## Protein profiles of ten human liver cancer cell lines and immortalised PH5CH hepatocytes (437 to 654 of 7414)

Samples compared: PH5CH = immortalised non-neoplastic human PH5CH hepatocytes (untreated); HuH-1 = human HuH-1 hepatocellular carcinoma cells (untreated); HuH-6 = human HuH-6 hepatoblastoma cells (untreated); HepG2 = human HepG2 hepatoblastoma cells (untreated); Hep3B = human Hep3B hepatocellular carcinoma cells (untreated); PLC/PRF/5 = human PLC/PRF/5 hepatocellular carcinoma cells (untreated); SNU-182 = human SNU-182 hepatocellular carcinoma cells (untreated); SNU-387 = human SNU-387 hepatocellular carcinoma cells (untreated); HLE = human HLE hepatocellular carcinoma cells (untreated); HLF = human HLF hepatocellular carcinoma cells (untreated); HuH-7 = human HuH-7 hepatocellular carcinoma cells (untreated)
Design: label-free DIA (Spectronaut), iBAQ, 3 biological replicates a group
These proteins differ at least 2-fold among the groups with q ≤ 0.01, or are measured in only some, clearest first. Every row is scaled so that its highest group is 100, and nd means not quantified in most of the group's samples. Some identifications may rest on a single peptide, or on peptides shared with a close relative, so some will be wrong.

| gene name | PH5CH | HuH-1 | HuH-6 | HepG2 | Hep3B | PLC/PRF/5 | SNU-182 | SNU-387 | HLE | HLF | HuH-7 |
| --- | --- | --- | --- | --- | --- | --- | --- | --- | --- | --- | --- |
| TRIM25 | 43 | 96 | 41 | 80 | 36 | 81 | 9 | 100 | 91 | 86 | 22 |
| MCRIP2 | 49 | 100 | 87 | 90 | 32 | 91 | 2 | nd | 5 | 7 | 40 |
| TRIM16 | 19 | 100 | 7 | 2 | <1 | nd | 48 | 78 | 32 | 82 | 2 |
| CAMKK1 | 45 | 10 | 12 | <1 | 18 | 14 | 57 | 100 | 11 | 22 | 8 |
| BHMT2 | <1 | 100 | 6 | 16 | nd | 4 | nd | 2 | nd | <1 | 17 |
| C11orf54 | 4 | 23 | 10 | 30 | 20 | 100 | 16 | 8 | 13 | 12 | 33 |
| DECR1 | 23 | 60 | 16 | 40 | 100 | 56 | 94 | 27 | 11 | 11 | 48 |
| STXBP1 | 86 | 9 | 17 | 12 | 3 | 100 | 86 | 61 | 67 | 76 | 59 |
| MRC2 | 21 | 2 | 7 | nd | nd | 3 | 100 | <1 | 8 | 6 | nd |
| ACY1 | 5 | 69 | 34 | 100 | 27 | 32 | 27 | 14 | 13 | 14 | 38 |
| NPR2 | nd | 3 | 100 | nd | 21 | <1 | 6 | 37 | 2 | nd | 52 |
| ANLN | 100 | 24 | 51 | 7 | 58 | 21 | 21 | 58 | 66 | 59 | 30 |
| KRT18 | 15 | 47 | 52 | 19 | 36 | 33 | 100 | 9 | 15 | 14 | 41 |
| TJP2 | 45 | 31 | 72 | 74 | 100 | 21 | 8 | 32 | 18 | 15 | 93 |
| FHOD1 | 27 | <1 | 24 | 25 | 2 | 5 | 13 | 60 | 40 | 100 | 6 |
| FDXR | 7 | 6 | 44 | 100 | 7 | 8 | 4 | 10 | 9 | 8 | 4 |
| PRTFDC1 | 19 | 28 | 100 | 9 | 1 | 9 | 3 | 87 | 60 | 42 | 20 |
| B4GAT1 | 13 | 22 | 16 | 46 | 79 | 13 | 9 | 74 | 17 | 16 | 100 |
| ATG7 | 20 | 28 | 9 | 10 | 25 | 7 | 32 | 100 | 23 | 21 | 11 |
| IL18 | 5 | 52 | 5 | 1 | 5 | 37 | 72 | 6 | 100 | 24 | 25 |
| FKBP7 | 9 | nd | 3 | 10 | 9 | 19 | 100 | 50 | 12 | 14 | 27 |
| ALDH6A1 | 11 | 23 | 43 | 100 | 22 | 14 | 15 | 37 | 4 | 5 | 24 |
| MARCKSL1 | 36 | 52 | 32 | 44 | 68 | 17 | 45 | 4 | 3 | <1 | 100 |
| TAP2 | 27 | 23 | 2 | 32 | 2 | 43 | 3 | 100 | 26 | 42 | 2 |
| ERO1B | 9 | nd | 7 | 6 | nd | 100 | 39 | <1 | 2 | 6 | 12 |
| ACSS3 | nd | 2 | 9 | 100 | 41 | 23 | 12 | 8 | 1 | <1 | 20 |
| CFI | 9 | 10 | 16 | 100 | 35 | 2 | 23 | 26 | 4 | 5 | 25 |
| ACOT9 | 35 | 10 | 17 | 21 | 13 | 69 | 100 | 53 | 31 | 32 | 12 |
| ARSB | 6 | 6 | 9 | 100 | 20 | 29 | 43 | 10 | 12 | 9 | 34 |
| COL6A1 | 15 | 3 | 4 | 2 | 3 | 2 | 47 | 100 | 14 | 13 | 5 |
| MARS2 | 24 | 25 | 29 | 100 | 63 | 42 | 17 | 6 | 18 | 18 | 28 |
| ARHGAP5 | 9 | 17 | 11 | 18 | 6 | 5 | 22 | 7 | 7 | 6 | 100 |
| HELZ2 | 100 | 3 | 6 | 72 | 36 | 51 | 40 | 47 | 16 | 14 | 66 |
| CD59 | 32 | 7 | 10 | 9 | 21 | 4 | 23 | 84 | 100 | 71 | 4 |
| INHBA | 41 | nd | <1 | nd | nd | nd | 100 | nd | 42 | nd | 3 |
| MICB | 100 | nd | 2 | <1 | nd | 32 | 1 | nd | 76 | 75 | <1 |
| ETS1 | 98 | 2 | <1 | nd | nd | nd | 14 | 41 | 100 | 78 | nd |
| ARID4A | 19 | 12 | 21 | 14 | 19 | 8 | 100 | 70 | 5 | 5 | 47 |
| GAA | 19 | 26 | 7 | 100 | 22 | 14 | 23 | 19 | 8 | 8 | 42 |
| ACOT1 | 7 | 22 | 12 | 100 | 17 | 36 | 8 | 8 | 16 | 17 | 16 |
| MVD | 19 | 23 | 28 | 25 | 30 | 23 | 12 | 11 | 18 | 19 | 100 |
| ALDH1A3 | 6 | 7 | 20 | 80 | 15 | 17 | 100 | 5 | 2 | 3 | 6 |
| INPPL1 | 29 | 20 | 22 | 16 | 5 | 31 | 100 | 97 | 35 | 30 | 17 |
| RAB11FIP5 | 19 | 29 | 22 | 16 | 4 | 31 | 70 | 100 | 32 | 32 | 28 |
| UGP2 | 11 | 13 | 100 | 31 | 35 | 76 | 60 | 20 | 12 | 12 | 40 |
| TES | 54 | 11 | 36 | 14 | 100 | 14 | 69 | 99 | 8 | 8 | 64 |
| SORD | 16 | 100 | 15 | 59 | 41 | 15 | 6 | 12 | 9 | 8 | 21 |
| SMS | 11 | 9 | 11 | 9 | 10 | 22 | 100 | 26 | 40 | 40 | 16 |
| PRSS23 | 18 | 4 | 78 | nd | 4 | 2 | 25 | 29 | 100 | 73 | 4 |
| COL1A2 | <1 | <1 | 2 | <1 | <1 | <1 | 100 | 27 | 8 | 2 | 2 |
| EML1 | 6 | 21 | 5 | 16 | 8 | 72 | 26 | 35 | 100 | 96 | 56 |
| PNMA3 | nd | 100 | nd | nd | 51 | nd | 1 | nd | <1 | nd | 69 |
| PGM1 | 10 | 48 | 40 | 30 | 10 | 89 | 29 | 100 | 25 | 26 | 27 |
| RAI14 | 18 | 13 | 14 | 9 | 11 | 3 | 100 | 29 | 16 | 18 | 15 |
| MAP2K4 | 9 | 15 | 16 | 14 | 11 | 12 | 100 | 12 | 5 | 7 | 16 |
| DCAF15 | 70 | 49 | 63 | 71 | 59 | 8 | 83 | 3 | 56 | 47 | 100 |
| ARL3 | 38 | 12 | 29 | 12 | 10 | 58 | 32 | 72 | 100 | 90 | 19 |
| DPYSL3 | 16 | 3 | 48 | 6 | 2 | 2 | 17 | 100 | 13 | 16 | 6 |
| STAP2 | 4 | 20 | 5 | 27 | 100 | 16 | 9 | <1 | 1 | 1 | 10 |
| FAM169A | 5 | 22 | 9 | 100 | 20 | 40 | 20 | nd | 13 | 13 | 40 |
| FLVCR1 | 15 | 88 | 36 | 24 | 42 | 100 | 23 | 4 | 16 | 17 | 75 |
| ZNF579 | 61 | 29 | 79 | 37 | 70 | 44 | 100 | <1 | 52 | 79 | 38 |
| GOLM1 | 57 | 2 | 100 | nd | nd | 23 | 47 | 87 | 12 | 28 | 23 |
| HDAC7 | 100 | 42 | 88 | 5 | 51 | 16 | 84 | 64 | 55 | 42 | 40 |
| PARD6B | 49 | 68 | 95 | 42 | 37 | 100 | 70 | 5 | 77 | 67 | 72 |
| TOR4A | 76 | nd | 8 | 60 | 81 | 49 | 79 | 2 | 35 | 35 | 100 |
| MANBA | 4 | nd | 63 | 100 | 79 | 100 | 24 | <1 | nd | nd | 50 |
| EML4 | 9 | 20 | 26 | 100 | 40 | 31 | 21 | 11 | 30 | 27 | 13 |
| MOSPD2 | 8 | 4 | 5 | 3 | 1 | 16 | 100 | 13 | 6 | 7 | 21 |
| FAH | 12 | 49 | 25 | 79 | 26 | 31 | 19 | 100 | 8 | 8 | 17 |
| G6PD | 8 | 100 | 4 | 6 | 5 | 10 | 6 | 62 | 3 | 8 | 3 |
| NDC80 | 67 | 49 | 38 | 5 | 37 | 32 | 52 | 82 | 89 | 100 | 40 |
| STK39 | 17 | 27 | 6 | 98 | 31 | 3 | 100 | 88 | 22 | 30 | 12 |
| VWA8 | 45 | 53 | 36 | 100 | 47 | 48 | 50 | 27 | 5 | 6 | 35 |
| SORL1 | nd | nd | 44 | 100 | 6 | nd | 32 | <1 | 46 | 29 | 20 |
| MYO1D | 3 | 11 | 27 | 27 | 19 | 100 | 48 | 2 | 8 | 15 | 26 |
| SLC27A3 | 1 | 46 | 72 | 10 | 100 | nd | 68 | 32 | nd | nd | 37 |
| FRMD4A | 33 | nd | nd | nd | nd | 40 | 1 | 100 | 58 | 68 | nd |
| NAMPT | 16 | 100 | 12 | 15 | 11 | 37 | 16 | 54 | 14 | 14 | 18 |
| RBM47 | 2 | 100 | 52 | 10 | 48 | 72 | 4 | 8 | 9 | 1 | 44 |
| HPCAL1 | 14 | 12 | 2 | 10 | 11 | 3 | 11 | 100 | 16 | 9 | 11 |
| PHGDH | 14 | 6 | 61 | 53 | 26 | 14 | 29 | 100 | 34 | 24 | 44 |
| PTPRK | 8 | 17 | 2 | 31 | 24 | 20 | 15 | 100 | 12 | 22 | 38 |
| PALLD | 100 | 36 | 5 | 4 | 17 | 6 | 21 | 76 | 43 | 82 | 17 |
| MTUS1 | 2 | 20 | 1 | 28 | 5 | 100 | nd | 5 | nd | nd | 27 |
| PTK7 | 66 | nd | 69 | 100 | 37 | 3 | 24 | <1 | nd | nd | nd |
| GLUD2 | nd | 14 | nd | nd | 24 | 100 | nd | nd | <1 | nd | 18 |
| LAMC1 | 36 | 8 | 100 | 35 | 45 | 33 | 32 | 12 | 38 | 39 | 32 |
| STARD10 | 3 | 94 | 49 | 100 | 52 | 67 | 11 | 6 | 7 | 4 | 83 |
| RAPH1 | 11 | 9 | 12 | 8 | 10 | 8 | 7 | 100 | 9 | 9 | 14 |
| CHMP2A | 40 | 76 | 26 | 10 | 70 | 95 | 51 | 100 | 64 | 79 | 33 |
| DDC | nd | 100 | 82 | 33 | <1 | nd | nd | nd | nd | nd | 12 |
| ARHGEF17 | 22 | nd | 10 | 10 | 3 | 1 | 61 | 100 | 16 | 27 | 14 |
| AK3 | 9 | 11 | 37 | 100 | 83 | 9 | 21 | 44 | 9 | 9 | 31 |
| ERAP2 | 10 | nd | 3 | 5 | <1 | 4 | <1 | 100 | 7 | 14 | nd |
| MTHFD2 | 24 | 17 | 68 | 100 | 21 | 68 | 52 | 2 | 33 | 28 | 37 |
| ANKRD1 | 17 | nd | 17 | <1 | 2 | nd | 100 | nd | nd | nd | 3 |
| SNTA1 | 14 | 82 | 50 | 57 | 3 | 20 | 36 | 100 | 25 | 25 | 27 |
| PPP1R3D | 83 | 34 | 46 | 4 | <1 | 100 | 99 | nd | 37 | 27 | 8 |
| LLGL1 | 18 | 11 | 22 | 16 | 9 | 6 | 100 | 12 | 34 | 48 | 11 |
| TUFT1 | 49 | 11 | 31 | 3 | 16 | 5 | 100 | 76 | 49 | 48 | 6 |
| ENDOD1 | 19 | 26 | 98 | 55 | <1 | 52 | 60 | 100 | 82 | 72 | 11 |
| SERPINH1 | 13 | 5 | 32 | 21 | 15 | 8 | 100 | 27 | 9 | 14 | 14 |
| PALM2AKAP2 | 60 | 9 | 100 | 15 | 25 | 8 | 34 | 57 | 23 | 26 | 56 |
| LMCD1 | 26 | 25 | 8 | 17 | 50 | 49 | 77 | 100 | 40 | 34 | 28 |
| ARHGAP18 | 60 | 4 | 8 | 62 | 59 | 4 | 13 | 100 | 15 | 30 | 50 |
| NUBPL | 12 | 8 | 12 | 100 | 5 | 15 | 32 | 5 | 5 | 5 | 81 |
| IDH1 | 10 | 75 | 50 | 85 | 41 | 100 | 14 | 16 | 7 | 12 | 96 |
| CDC42EP1 | 39 | 13 | 5 | 13 | 100 | 21 | 40 | 75 | 21 | 17 | 51 |
| QSOX1 | 27 | 8 | 5 | 11 | 16 | 4 | 28 | 100 | 17 | 17 | 12 |
| PRAF2 | 47 | 19 | nd | nd | 4 | 35 | 55 | 100 | 57 | 34 | 11 |
| HK1 | 70 | 53 | 18 | 14 | 17 | 22 | 100 | 78 | 31 | 30 | 10 |
| CAT | 8 | 76 | 15 | 85 | 100 | 76 | 16 | 25 | 29 | 24 | 36 |
| LRATD2 | 20 | nd | 8 | nd | nd | nd | 100 | nd | nd | <1 | nd |
| SMOX | 1 | <1 | 17 | 9 | 5 | 6 | 7 | <1 | 100 | 27 | 23 |
| CORO1B | 11 | 10 | 14 | 7 | 44 | 29 | 12 | 100 | 12 | 17 | 41 |
| COL5A2 | <1 | <1 | <1 | nd | 16 | nd | 100 | 15 | 6 | <1 | 23 |
| PRKCA | 25 | 8 | 6 | 25 | 11 | 16 | 23 | 100 | 38 | 28 | 6 |
| SUOX | 53 | 61 | 54 | 100 | 52 | 80 | 27 | 6 | 56 | 52 | 50 |
| PRNP | 10 | 17 | 35 | 100 | 4 | 33 | 20 | 87 | 30 | 41 | nd |
| BDH2 | 34 | 25 | 14 | 32 | 71 | 11 | 100 | 4 | 3 | 4 | 29 |
| TMEM43 | 23 | 16 | 19 | 18 | 18 | 9 | 45 | 100 | 19 | 17 | 16 |
| NOTCH2 | 43 | 5 | 12 | 8 | 3 | 8 | 53 | 91 | 82 | 100 | 11 |
| DDAH1 | 25 | 68 | 43 | 49 | 48 | 64 | 21 | 100 | 11 | 12 | 23 |
| C11orf68 | 27 | 16 | 9 | 25 | 26 | 11 | 20 | 49 | 100 | 72 | 5 |
| PTPRJ | 23 | 26 | 2 | nd | 5 | 23 | 8 | 56 | 100 | 67 | 3 |
| NUDT1 | 79 | 49 | 38 | 6 | 43 | 30 | 44 | 48 | 100 | 77 | 28 |
| CLU | 4 | 10 | 9 | 9 | 47 | 29 | 4 | 9 | 34 | 24 | 100 |
| MAPK13 | nd | nd | 15 | 38 | 100 | nd | nd | 2 | nd | nd | <1 |
| COQ8A | 19 | 100 | 42 | 75 | 52 | 12 | 8 | 5 | 7 | 5 | 35 |
| NME4 | 27 | 52 | nd | 12 | 17 | 20 | nd | 2 | 86 | 100 | 11 |
| METTL26 | 40 | 5 | 8 | 34 | 11 | 11 | 15 | 100 | 32 | 47 | 13 |
| AIP | 23 | 11 | 6 | 9 | 33 | 13 | 15 | 100 | 15 | 12 | 44 |
| UBE2S | 89 | 36 | 75 | 5 | 36 | 36 | 49 | 31 | 76 | 100 | 58 |
| CTSE | 3 | 7 | 43 | 5 | 6 | nd | 2 | nd | 2 | 3 | 100 |
| SPRYD4 | 6 | 100 | 10 | 29 | 11 | 29 | 10 | 7 | 18 | 21 | 10 |
| MELTF | 18 | 2 | 100 | 4 | 10 | 16 | 5 | 24 | nd | nd | 2 |
| CD9 | 23 | 17 | 19 | 2 | nd | 1 | 17 | 100 | 62 | nd | 10 |
| COL2A1 | 2 | nd | 78 | nd | <1 | nd | 100 | 6 | nd | <1 | 32 |
| SUFU | 73 | 2 | nd | nd | 9 | nd | 97 | 100 | 93 | 61 | 21 |
| MSMO1 | 29 | 43 | 57 | 29 | 17 | 37 | 4 | 15 | 35 | 33 | 100 |
| CYFIP2 | nd | nd | 100 | 69 | 3 | 23 | 91 | nd | 10 | 12 | <1 |
| HSD17B8 | 22 | 36 | 18 | 100 | 66 | 46 | 4 | 31 | nd | 54 | 22 |
| NCEH1 | 32 | 9 | 15 | 14 | 13 | 100 | 6 | 42 | 31 | 21 | 14 |
| TIMP3 | 9 | 5 | 3 | 77 | 13 | 1 | 12 | 100 | 7 | 7 | 24 |
| SCARB1 | 22 | 26 | 75 | 48 | 39 | 75 | 8 | 12 | 2 | <1 | 100 |
| NOP9 | 8 | 47 | 21 | 100 | 15 | 23 | 11 | 10 | 23 | 21 | 29 |
| TNIK | 15 | 4 | 100 | 3 | 79 | 32 | 32 | 31 | 19 | 31 | 83 |
| PSMB9 | 10 | 4 | nd | 2 | nd | 3 | <1 | 100 | 14 | 18 | <1 |
| HK2 | 30 | 19 | 30 | 60 | 100 | 3 | 25 | 16 | 21 | 34 | 40 |
| MAPK7 | 17 | 26 | 14 | 2 | 8 | 5 | 100 | 38 | 42 | 46 | 10 |
| NOL4L | 63 | 93 | 71 | 100 | 89 | 2 | 92 | 45 | nd | nd | 63 |
| KIF23 | 100 | 51 | 97 | 7 | 43 | 60 | 32 | 36 | 90 | 89 | 73 |
| EPHX2 | nd | 30 | 63 | 81 | 32 | 100 | 3 | 10 | nd | nd | 85 |
| IRS2 | 40 | nd | 2 | nd | 17 | 19 | 100 | 14 | 4 | 6 | 6 |
| EPHA2 | 71 | 11 | 34 | 24 | 32 | 15 | 72 | 71 | 67 | 74 | 100 |
| PTPRE | 6 | 5 | 19 | nd | nd | nd | 29 | 100 | 8 | 22 | <1 |
| CHKB | 20 | 3 | 20 | 40 | 100 | 55 | 15 | 20 | 47 | 52 | 48 |
| NT5DC3 | 30 | 8 | 25 | 48 | 10 | 32 | 53 | 100 | 14 | 13 | 30 |
| C1orf198 | 41 | 3 | 7 | 5 | 16 | 4 | 100 | 7 | 8 | 8 | 12 |
| STRBP | 42 | 75 | 85 | 71 | 85 | 60 | 47 | 3 | 46 | 48 | 100 |
| FGD4 | 74 | 27 | 28 | 24 | 73 | 100 | 13 | nd | 8 | 3 | 79 |
| GLS | 13 | 9 | 16 | 26 | 13 | 10 | 100 | 36 | 21 | 18 | 12 |
| ITGA5 | 67 | 13 | 21 | nd | 16 | 95 | 37 | 100 | 77 | 82 | 57 |
| XYLB | 3 | 81 | 11 | 100 | 19 | 13 | 1 | 4 | 21 | 5 | 66 |
| CLSPN | 91 | 27 | 33 | 22 | 30 | 13 | 3 | 34 | 99 | 100 | 27 |
| PDE1C | 29 | nd | 1 | <1 | nd | nd | 7 | 100 | nd | nd | nd |
| PML | 26 | 17 | 12 | 9 | 11 | 9 | 28 | 100 | 20 | 22 | 10 |
| IL18R1 | 56 | 57 | 23 | 14 | nd | 2 | 15 | 100 | nd | nd | nd |
| FBXO17 | 14 | 4 | 6 | 16 | 20 | 15 | 33 | nd | 100 | 81 | 3 |
| ABLIM3 | <1 | 17 | nd | 2 | 4 | 1 | nd | 100 | nd | nd | 10 |
| TP53 | 100 | 7 | 3 | <1 | <1 | 2 | 3 | nd | 7 | 11 | 8 |
| ITGA6 | 9 | 28 | 100 | 32 | 20 | 2 | 14 | 63 | 13 | 38 | 87 |
| VCAN | 4 | 10 | 11 | 6 | 4 | 11 | 31 | 100 | 2 | 3 | 20 |
| SLC5A6 | 21 | 100 | 54 | 78 | 40 | 47 | 40 | 5 | 27 | 31 | 37 |
| H1-5 | 92 | 57 | 13 | 17 | 43 | 52 | 11 | 100 | 62 | 69 | 65 |
| ST6GAL1 | nd | 29 | nd | 77 | 47 | nd | nd | 3 | nd | 2 | 100 |
| SLC35F6 | 65 | 38 | 100 | 61 | 4 | 57 | 80 | 74 | 60 | 75 | 25 |
| ENC1 | 7 | nd | 47 | 5 | 5 | nd | 100 | 2 | 6 | 5 | 10 |
| KANK2 | 38 | 13 | 6 | 8 | 29 | 11 | 15 | 100 | 24 | 31 | 10 |
| POGLUT3 | 32 | 8 | 77 | 61 | 45 | 83 | 86 | 51 | 100 | 90 | 48 |
| HEBP2 | 11 | 19 | 6 | 13 | 8 | 9 | 39 | 100 | 10 | 8 | 26 |
| PTPN13 | 10 | 2 | 3 | 1 | nd | 1 | 20 | <1 | 100 | 50 | 3 |
| ACSL5 | 1 | 19 | 19 | 100 | 2 | 32 | nd | 58 | <1 | 1 | <1 |
| RP2 | 19 | 35 | 100 | 11 | 25 | 37 | 24 | 50 | 11 | 12 | 37 |
| CAMSAP3 | 2 | 45 | 52 | 38 | 100 | 8 | 25 | nd | 2 | 4 | 38 |
| VSNL1 | nd | 47 | nd | 61 | 43 | nd | 24 | 1 | nd | nd | 100 |
| PDE3A | nd | <1 | nd | nd | 3 | 37 | nd | nd | nd | nd | 100 |
| SH3BP1 | 25 | 7 | 18 | 36 | 100 | 6 | 22 | 3 | 6 | 2 | 24 |
| SLC46A1 | 2 | 26 | 100 | 25 | 54 | 20 | 5 | 12 | 11 | 9 | 50 |
| RAB32 | 33 | 53 | 4 | 43 | 54 | 100 | 70 | 86 | 20 | 42 | 50 |
| DCLK2 | 4 | nd | <1 | nd | nd | nd | 100 | nd | 31 | 42 | nd |
| HSPG2 | 20 | 3 | 100 | 31 | 89 | 40 | 29 | 10 | 14 | 18 | 24 |
| MICAL1 | 27 | 27 | 4 | 18 | 45 | 22 | 86 | 100 | 60 | 76 | 23 |
| DHCR24 | 27 | 36 | 100 | 32 | 47 | 48 | 14 | 14 | 11 | 8 | 59 |
| FLRT3 | 4 | 25 | 46 | 12 | 34 | 7 | 26 | nd | 3 | 2 | 100 |
| NMI | 32 | 61 | nd | 5 | 10 | 56 | nd | 96 | 84 | 100 | 9 |
| CDH1 | 19 | 30 | 87 | 13 | 70 | 100 | 11 | 3 | 2 | nd | 44 |
| SERPING1 | 20 | 2 | 3 | 8 | 8 | 41 | 9 | 21 | 3 | 3 | 100 |
| MAP1LC3A | 37 | 8 | 17 | 21 | 9 | 25 | 100 | 42 | 48 | 58 | 54 |
| NNT | 39 | 63 | 12 | 42 | 37 | 56 | 79 | 100 | 8 | 4 | 22 |
| GSN | 40 | 8 | 61 | 29 | 16 | 28 | 62 | 100 | 32 | 29 | 37 |
| PTPN14 | 65 | 5 | 26 | 2 | 9 | 3 | 24 | 47 | 40 | 100 | 5 |
| CARD19 | 16 | 8 | 11 | 25 | 2 | 8 | 16 | 100 | 46 | 22 | 3 |
| FAM8A1 | 12 | 29 | 7 | 70 | 73 | 100 | 19 | 25 | 15 | 16 | 22 |
| NANS | 30 | 24 | 29 | 78 | 15 | 40 | 31 | 100 | 17 | 14 | 32 |
| STIL | 19 | 100 | 50 | 5 | 21 | 39 | 18 | 66 | 13 | 14 | 31 |
| KLHL22 | 6 | 3 | 8 | 6 | 7 | 1 | 100 | 11 | 9 | 16 | 9 |
| ALDH3A1 | <1 | 100 | nd | nd | <1 | nd | nd | 30 | <1 | nd | nd |
| SLC38A2 | 48 | 12 | 22 | 97 | 36 | 42 | 6 | 12 | 100 | 57 | 68 |
| SAMHD1 | 37 | 29 | 100 | 64 | 9 | 30 | 14 | 34 | 34 | 45 | 13 |
| DYNC2H1 | 50 | nd | 21 | 4 | 7 | 46 | 100 | 5 | 94 | 82 | 7 |
| SEPTIN5 | <1 | nd | nd | nd | 2 | nd | 100 | nd | <1 | <1 | <1 |
| MAPK1 | 8 | 14 | 15 | 22 | 17 | 18 | 100 | 19 | 14 | 18 | 41 |
| DGAT1 | 10 | 29 | 69 | 100 | 12 | 20 | 38 | 9 | 6 | 5 | 54 |
| NSD2 | 39 | 8 | 30 | 16 | 38 | 14 | 4 | 12 | 98 | 100 | 51 |
| CRB2 | 27 | nd | <1 | nd | nd | nd | 100 | nd | nd | nd | 29 |
| SARM1 | 1 | nd | 25 | <1 | nd | 100 | 56 | <1 | 4 | 1 | nd |